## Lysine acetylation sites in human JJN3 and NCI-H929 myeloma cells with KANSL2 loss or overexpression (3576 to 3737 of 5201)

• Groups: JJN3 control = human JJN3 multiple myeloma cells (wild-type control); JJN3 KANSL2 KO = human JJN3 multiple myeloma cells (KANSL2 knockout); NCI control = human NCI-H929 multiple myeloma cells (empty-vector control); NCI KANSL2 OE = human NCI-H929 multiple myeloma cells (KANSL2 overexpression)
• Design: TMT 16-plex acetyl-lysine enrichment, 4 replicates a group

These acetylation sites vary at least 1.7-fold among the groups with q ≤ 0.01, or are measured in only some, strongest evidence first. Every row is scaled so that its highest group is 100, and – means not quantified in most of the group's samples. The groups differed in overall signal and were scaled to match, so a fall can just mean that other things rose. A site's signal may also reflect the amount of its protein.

| gene name | residue | accession | name | JJN3 control | JJN3 KANSL2 KO | NCI control | NCI KANSL2 OE |
| --- | --- | --- | --- | --- | --- | --- | --- |
| RANBP1 | K200 | P43487 | Ran-specific GTPase-activating protein | 100 | 83 | 38 | 31 |
| ALDH18A1 | K550 | P54886 | Delta-1-pyrroline-5-carboxylate synthase | 62 | 54 | 100 | 92 |
| KHSRP | K266 | Q92945 | Far upstream element-binding protein 2 | 90 | 100 | 51 | 49 |
| DDB1 | K1063 | Q16531 | DNA damage-binding protein 1 | 55 | 58 | 97 | 100 |
| ATP5F1C | K197 | P36542 | ATP synthase F(1) complex subunit gamma, mitochondrial | 49 | 63 | 100 | 98 |
| FDPS | K295 | P14324 | Farnesyl pyrophosphate synthase | 42 | 61 | 100 | 60 |
| ZRANB2 | K92 | O95218 | Zinc finger Ran-binding domain-containing protein 2 | 48 | 56 | 100 | 92 |
| ME2 | K156 | P23368 | NAD-dependent malic enzyme, mitochondrial | 51 | 46 | 100 | 62 |
| RSF1 | K297 | Q96T23 | Remodeling and spacing factor 1 | 100 | 98 | 50 | 50 |
| IDH2 | K166 | P48735 | Isocitrate dehydrogenase [NADP], mitochondrial | 41 | 40 | 100 | 76 |
| PHLPP2 | K666 | Q6ZVD8 | PH domain leucine-rich repeat-containing protein phosphatase 2 | 49 | 36 | 100 | 86 |
| PLIN3 | K289 | O60664 | Perilipin-3 | 47 | 49 | 100 | 91 |
| EHD4 | K327 | Q9H223 | EH domain-containing protein 4 | 92 | 100 | 47 | 47 |
| MAFF | K9 | Q9ULX9 | Transcription factor MafF | 100 | 97 | 58 | 55 |
| NUP62 | K504 | P37198 | Nuclear pore glycoprotein p62 | 42 | 57 | 100 | 98 |
| FKBP4 | K213 | Q02790 | Peptidyl-prolyl cis-trans isomerase FKBP4 | 45 | 57 | 88 | 100 |
| MTDH | K261 | Q86UE4 | Protein LYRIC | 55 | 40 | 100 | 84 |
| PITX1 | K85 | P78337 | Pituitary homeobox 1 | 69 | 100 | 43 | 38 |
| AARS2 | K849 | Q5JTZ9 | Alanine--tRNA ligase, mitochondrial | 100 | 82 | 56 | 56 |
| NOLC1 | K118 | Q14978 | Nucleolar and coiled-body phosphoprotein 1 | 80 | 100 | 55 | 57 |
| SUPV3L1 | K479 | Q8IYB8 | ATP-dependent RNA helicase SUPV3L1, mitochondrial | 100 | 95 | 67 | 53 |
| TIMM44 | K187 | O43615 | Mitochondrial import inner membrane translocase subunit TIM44 | 41 | 36 | 100 | 91 |
| POLB | K234 | P06746 | DNA polymerase beta | 100 | 89 | 58 | 55 |
| RPL37A | K44 | P61513 | Large ribosomal subunit protein eL43 | 47 | 53 | 84 | 100 |
| ACLY | K540 | P53396 | ATP-citrate synthase | 89 | 100 | 55 | 51 |
| DBF4 | K30 | Q9UBU7 | Protein DBF4 homolog A | 100 | 87 | 51 | 59 |
| DOT1L | K358 | Q8TEK3 | Histone-lysine N-methyltransferase, H3 lysine-79 specific | 100 | 88 | 49 | 61 |
| MRPL3 | K70 | P09001 | 39S ribosomal protein L3, mitochondrial | 96 | 100 | 58 | 58 |
| HGS | K50 | O14964 | Hepatocyte growth factor-regulated tyrosine kinase substrate | 54 | 53 | 100 | 99 |
| EML4 | K112 | Q9HC35 | Echinoderm microtubule-associated protein-like 4 | 100 | 67 | 50 | 52 |
| PHAX | K112 | Q9H814 | Phosphorylated adapter RNA export protein | 75 | 100 | 49 | 46 |
| ALDH1L2 | K70 | Q3SY69 | Mitochondrial 10-formyltetrahydrofolate dehydrogenase | 52 | 54 | 100 | 89 |
| UGGT1 | K378 | Q9NYU2 | UDP-glucose:glycoprotein glucosyltransferase 1 | 58 | 47 | 100 | 93 |
| LARS1 | K23 | Q9P2J5 | Leucine--tRNA ligase, cytoplasmic | 54 | 44 | 100 | 95 |
| H2BC12/H2BC11/H2BC17/… | K86 | O60814 | Histone H2B type 1-K | 55 | 47 | 100 | 99 |
| AP3D1 | K379 | O14617 | AP-3 complex subunit delta-1 | 55 | 52 | 100 | 87 |
| NCOA6 | K1442 | Q14686 | Nuclear receptor coactivator 6 | 88 | 100 | 54 | 54 |
| ZNF668 | K250 | Q96K58 | Zinc finger protein 668 | 94 | 100 | 51 | 75 |
| MKI67 | K3243 | P46013 | Proliferation marker protein Ki-67 | 53 | 42 | 67 | 100 |
| PPIL1 | K158 | Q9Y3C6 | Peptidyl-prolyl cis-trans isomerase-like 1 | 90 | 100 | 57 | 57 |
| MBD5 | K1402 | Q9P267 | Methyl-CpG-binding domain protein 5 | 51 | 50 | 83 | 100 |
| RPL6 | K87 | Q02878 | Large ribosomal subunit protein eL6 | 46 | 47 | 92 | 100 |
| RAB11FIP1 | K1278 | Q6WKZ4 | Rab11 family-interacting protein 1 | 100 | 83 | 51 | 46 |
| KMT2D | K1822 | O14686 | Histone-lysine N-methyltransferase 2D | 83 | 100 | 40 | 33 |
| AKAP8L | K362 | Q9ULX6 | A-kinase anchor protein 8-like | 67 | 100 | 40 | 41 |
| U2SURP | K755 | O15042 | U2 snRNP-associated SURP motif-containing protein | 100 | 100 | 57 | 60 |
| PFKL | K469 | P17858 | ATP-dependent 6-phosphofructokinase, liver type | 100 | 90 | 47 | 39 |
| SRRT | K305 | Q9BXP5 | Serrate RNA effector molecule homolog | 96 | 100 | 76 | 48 |
| HNRNPA1/HNRNPA1L2 | K105 | P09651 | Heterogeneous nuclear ribonucleoprotein A1 | 60 | 54 | 85 | 100 |
| TOP2B | K1214 | Q02880 | DNA topoisomerase 2-beta | 90 | 100 | 58 | 59 |
| RPL11 | K159 | P62913 | Large ribosomal subunit protein uL5 | 65 | 52 | 100 | 96 |
| ATP6V1A | K596 | P38606 | V-type proton ATPase catalytic subunit A | 56 | 62 | 100 | 100 |
| ATG3 | K83 | Q9NT62 | Ubiquitin-like-conjugating enzyme ATG3 | 54 | 43 | 99 | 100 |
| TOP2B | K1323 | Q02880 | DNA topoisomerase 2-beta | 78 | 100 | 54 | 50 |
| DDX1 | K461 | Q92499 | ATP-dependent RNA helicase DDX1 | 75 | 47 | 100 | 78 |
| UBN1 | K238 | Q9NPG3 | Ubinuclein-1 | 97 | 100 | 51 | 53 |
| CYB5R1 | K46 | Q9UHQ9 | NADH-cytochrome b5 reductase 1 | 56 | 58 | 94 | 100 |
| NCBP1 | K204 | Q09161 | Nuclear cap-binding protein subunit 1 | 59 | 55 | 94 | 100 |
| PSAT1 | K117 | Q9Y617 | Phosphoserine aminotransferase | 51 | 49 | 100 | 86 |
| CDC42 | K96 | P60953 | Cell division control protein 42 homolog | 59 | 48 | 99 | 100 |
| SUB1 | K35 | P53999 | Activated RNA polymerase II transcriptional coactivator p15 | 51 | 68 | 100 | 82 |
| MYBL1 | K621 | P10243 | Myb-related protein A | 45 | 57 | 100 | 96 |
| ACO2 | K736 | Q99798 | Aconitate hydratase, mitochondrial | 56 | 57 | 100 | 87 |
| HSPA8 | K512 | P11142 | Heat shock cognate 71 kDa protein | 52 | 66 | 100 | 100 |
| ATAD5 | K25 | Q96QE3 | ATPase family AAA domain-containing protein 5 | 100 | 67 | 48 | 63 |
| NELFA | K285 | Q9H3P2 | Negative elongation factor A | 87 | 100 | 60 | 57 |
| ALDH4A1 | K99 | P30038 | Delta-1-pyrroline-5-carboxylate dehydrogenase, mitochondrial | 58 | 53 | 98 | 100 |
| NIFK | K147 | Q9BYG3 | MKI67 FHA domain-interacting nucleolar phosphoprotein | 48 | 45 | 79 | 100 |
| TXNRD2 | K329 | Q9NNW7 | Thioredoxin reductase 2, mitochondrial | 66 | 50 | 100 | 87 |
| ILF3 | K573 | Q12906 | Interleukin enhancer-binding factor 3 | 48 | 62 | 100 | 91 |
| APOBEC3D | K222 | Q96AK3 | DNA dC->dU-editing enzyme APOBEC-3D | 64 | 53 | 98 | 100 |
| FLNA | K973 | P21333 | Filamin-A | 85 | 100 | 43 | 47 |
| PCK2 | K414 | Q16822 | Phosphoenolpyruvate carboxykinase [GTP], mitochondrial | 44 | 55 | 100 | 65 |
| GPATCH8 | K311 | Q9UKJ3 | G patch domain-containing protein 8 | 84 | 100 | 50 | 56 |
| NOP58 | K426 | Q9Y2X3 | Nucleolar protein 58 | 48 | 45 | 91 | 100 |
| COX17 | K53 | Q14061 | Cytochrome c oxidase copper chaperone | 40 | 35 | 100 | 78 |
| AKAP11 | K635 | Q9UKA4 | A-kinase anchor protein 11 | 51 | 46 | 86 | 100 |
| MTIF2 | K715 | P46199 | Translation initiation factor IF-2, mitochondrial | 100 | 93 | 56 | 55 |
| FUBP1 | K44 | Q96AE4 | Far upstream element-binding protein 1 | 84 | 100 | 45 | 45 |
| HSPA8 | K500 | P11142 | Heat shock cognate 71 kDa protein | 47 | 67 | 100 | 86 |
| LRPPRC | K295 | P42704 | Leucine-rich PPR motif-containing protein, mitochondrial | 56 | 46 | 100 | 96 |
| CALR | K159 | P27797 | Calreticulin | 40 | 55 | 100 | 89 |
| GGA1 | K195 | Q9UJY5 | ADP-ribosylation factor-binding protein GGA1 | 73 | 100 | 64 | 54 |
| RPS7 | K178 | P62081 | Small ribosomal subunit protein eS7 | 49 | 52 | 87 | 100 |
| NLN | K127 | Q9BYT8 | Neurolysin, mitochondrial | 40 | 43 | 100 | 82 |
| HMGB3 | K59 | O15347 | High mobility group protein B3 | 44 | 51 | 96 | 100 |
| PRKRA | K25 | O75569 | Interferon-inducible double-stranded RNA-dependent protein kinase activator A | 100 | 93 | 62 | 55 |
| FMR1 | K353 | Q06787 | Fragile X messenger ribonucleoprotein 1 | 67 | 53 | 100 | 94 |
| KMT2C | K34 | Q8NEZ4 | Histone-lysine N-methyltransferase 2C | 100 | 95 | 59 | 45 |
| COA7 | K90 | Q96BR5 | Cytochrome c oxidase assembly factor 7 | 65 | 50 | 94 | 100 |
| SUPT16H | K490 | Q9Y5B9 | FACT complex subunit SPT16 | 100 | 93 | 56 | 54 |
| SEPTIN7 | K208 | Q16181 | Septin-7 | 100 | 94 | 62 | 51 |
| PPIB | K84 | P23284 | Peptidyl-prolyl cis-trans isomerase B | 50 | 42 | 100 | 100 |
| GPD2 | K634 | P43304 | Glycerol-3-phosphate dehydrogenase, mitochondrial | 100 | 76 | 52 | 48 |
| PFDN6 | K32 | O15212 | Prefoldin subunit 6 | 63 | 53 | 98 | 100 |
| TCOF1 | K716 | Q13428 | Treacle protein | 96 | 100 | 54 | 50 |
| SNW1 | K531 | Q13573 | SNW domain-containing protein 1 | 85 | 100 | 52 | 43 |
| NOP58 | K411 | Q9Y2X3 | Nucleolar protein 58 | 82 | 100 | 53 | 54 |
| KTN1 | K806 | Q86UP2 | Kinectin | 53 | 62 | 100 | 97 |
| RSF1 | K342 | Q96T23 | Remodeling and spacing factor 1 | 73 | 100 | 46 | 44 |
| SRP9 | K60 | P49458 | Signal recognition particle 9 kDa protein | 49 | 73 | 92 | 100 |
| RPL35 | K97 | P42766 | Large ribosomal subunit protein uL29 | 51 | 56 | 98 | 100 |
| MTPAP | K152 | Q9NVV4 | Poly(A) RNA polymerase, mitochondrial | 61 | 54 | 95 | 100 |
| DDX46 | K894 | Q7L014 | Probable ATP-dependent RNA helicase DDX46 | 54 | 63 | 86 | 100 |
| JADE3 | K601 | Q92613 | Protein Jade-3 | 75 | 100 | 50 | 50 |
| ZMIZ1 | K741 | Q9ULJ6 | Zinc finger MIZ domain-containing protein 1 | 61 | 50 | 100 | 93 |
| RRP1B | K741 | Q14684 | Ribosomal RNA processing protein 1 homolog B | 62 | 100 | 47 | 52 |
| THYN1 | K34 | Q9P016 | Thymocyte nuclear protein 1 | 72 | 44 | 100 | 78 |
| MRPL14 | K78 | Q6P1L8 | Large ribosomal subunit protein uL14m | 68 | 46 | 100 | 91 |
| EWSR1 | K439 | Q01844 | RNA-binding protein EWS | 82 | 100 | 58 | 48 |
| EXOSC9 | K297 | Q06265 | Exosome complex component RRP45 | 91 | 100 | 61 | 50 |
| EDC4 | K1087 | Q6P2E9 | Enhancer of mRNA-decapping protein 4 | 91 | 100 | 56 | 53 |
| RANBP2 | K2178 | P49792 | E3 SUMO-protein ligase RanBP2 | 69 | 55 | 98 | 100 |
| KNL1 | K1069 | Q8NG31 | Outer kinetochore KNL1 complex subunit KNL1 | 100 | 60 | 52 | 59 |
| ACIN1 | K238 | Q9UKV3 | Apoptotic chromatin condensation inducer in the nucleus | 96 | 100 | 49 | 48 |
| AHNAK | K1005 | Q09666 | Neuroblast differentiation-associated protein AHNAK | 67 | 100 | 49 | 48 |
| ATP5F1A | K503 | P25705 | ATP synthase F(1) complex subunit alpha, mitochondrial | 53 | 65 | 95 | 100 |
| XRN1 | K118 | Q8IZH2 | 5'-3' exoribonuclease 1 | 52 | 45 | 100 | 85 |
| SP1 | K685 | P08047 | Transcription factor Sp1 | 52 | 43 | 100 | 95 |
| SDHA | K538 | P31040 | Succinate dehydrogenase [ubiquinone] flavoprotein subunit, mitochondrial | 55 | 60 | 100 | 79 |
| NSD2 | K78 | O96028 | Histone-lysine N-methyltransferase NSD2 | 100 | 80 | 46 | 46 |
| IDH1 | K115 | O75874 | Isocitrate dehydrogenase [NADP] cytoplasmic | 52 | 57 | 100 | 81 |
| ANXA5 | K70 | P08758 | Annexin A5 | 44 | 48 | 100 | 86 |
| TSFM | K65 | P43897 | Elongation factor Ts, mitochondrial | 72 | 41 | 82 | 100 |
| NHP2L1 | K177 | A0A3B3IUA2 | NHP2-like protein 1 | 50 | 57 | 95 | 100 |
| PMVK | K17 | Q15126 | Phosphomevalonate kinase | 58 | 50 | 100 | 70 |
| MTHFD1 | K473 | P11586 | C-1-tetrahydrofolate synthase, cytoplasmic | 100 | 95 | 56 | 53 |
| EIF4E | K162 | P06730 | Eukaryotic translation initiation factor 4E | 73 | 100 | 54 | 35 |
| HSPD1 | K469 | P10809 | 60 kDa heat shock protein, mitochondrial | 51 | 63 | 100 | 84 |
| NIF3L1 | K109 | Q9GZT8 | NIF3-like protein 1 | 100 | 100 | 67 | 53 |
| TLN1 | K1221 | Q9Y490 | Talin-1 | 47 | 54 | 99 | 100 |
| RPL17 | K37 | P18621 | 60S ribosomal protein L17 | 97 | 100 | 50 | 65 |
| TRIM25 | K112 | Q14258 | E3 ubiquitin/ISG15 ligase TRIM25 | 47 | 51 | 100 | 80 |
| EEF2 | K407 | P13639 | Elongation factor 2 | 47 | 55 | 91 | 100 |
| KIF21B | K702 | O75037 | Kinesin-like protein KIF21B | 54 | 57 | 95 | 100 |
| CRYZ | K23 | Q08257 | Quinone oxidoreductase | 99 | 100 | 71 | 54 |
| SUPV3L1 | K99 | Q8IYB8 | ATP-dependent RNA helicase SUPV3L1, mitochondrial | 93 | 100 | 54 | 61 |
| DNAJA3 | K118 | Q96EY1 | DnaJ homolog subfamily A member 3, mitochondrial | 45 | 47 | 70 | 100 |
| PGAM1 | K5 | P18669 | Phosphoglycerate mutase 1 | 83 | 100 | 35 | 49 |
| VAPA | K180 | Q9P0L0 | Vesicle-associated membrane protein-associated protein A | 35 | 38 | 100 | 90 |
| GSTO1 | K160 | P78417 | Glutathione S-transferase omega-1 | 100 | 56 | 76 | 79 |
| PARP1 | K346 | P09874 | Poly [ADP-ribose] polymerase 1 | 66 | 56 | 94 | 100 |
| SPTBN1 | K1459 | Q01082 | Spectrin beta chain, non-erythrocytic 1 | 35 | 56 | 100 | 65 |
| HNRNPLL | K23 | Q8WVV9 | Heterogeneous nuclear ribonucleoprotein L-like | 50 | 45 | 74 | 100 |
| NOP56 | K505 | O00567 | Nucleolar protein 56 | 75 | 100 | 58 | 53 |
| TCOF1 | K579 | Q13428 | Treacle protein | 86 | 100 | 61 | 52 |
| BUD31 | K40 | P41223 | Protein BUD31 homolog | 44 | 44 | 99 | 100 |
| LBR | K183 | Q14739 | Delta(14)-sterol reductase LBR | 69 | 47 | 98 | 100 |
| LMNB2 | K170 | Q03252 | Lamin-B2 | 100 | 87 | 66 | 53 |
| PCNA | K77 | P12004 | Proliferating cell nuclear antigen | 87 | 100 | 53 | 50 |
| PDIA4 | K570 | P13667 | Protein disulfide-isomerase A4 | 53 | 51 | 100 | 94 |
| EIF4G1 | K1095 | Q04637 | Eukaryotic translation initiation factor 4 gamma 1 | 85 | 100 | 52 | 60 |
| NAA10 | K198 | P41227 | N-alpha-acetyltransferase 10 | 39 | 49 | 100 | 99 |
| PSPC1 | K76 | Q8WXF1 | Paraspeckle component 1 | 53 | 51 | 100 | 93 |
| RPS13 | K70 | P62277 | Small ribosomal subunit protein uS15 | 54 | 46 | 100 | 91 |
| MED16 | K158 | Q9Y2X0 | Mediator of RNA polymerase II transcription subunit 16 | 65 | 46 | 100 | 88 |
| PKM | K311 | P14618 | Pyruvate kinase PKM | 98 | 100 | 55 | 45 |
| PARP1 | K119 | P09874 | Poly [ADP-ribose] polymerase 1 | 53 | 52 | 95 | 100 |
| RPL22 | K10 | P35268 | Large ribosomal subunit protein eL22 | 46 | 51 | 77 | 100 |
| KDM2A | K1029 | Q9Y2K7 | Lysine-specific demethylase 2A | 100 | 89 | 52 | 56 |
| HSP90AA1 | K436 | P07900 | Heat shock protein HSP 90-alpha | 49 | 51 | 100 | 98 |
| GPKOW | K192 | Q92917 | G-patch domain and KOW motifs-containing protein | 58 | 55 | 95 | 100 |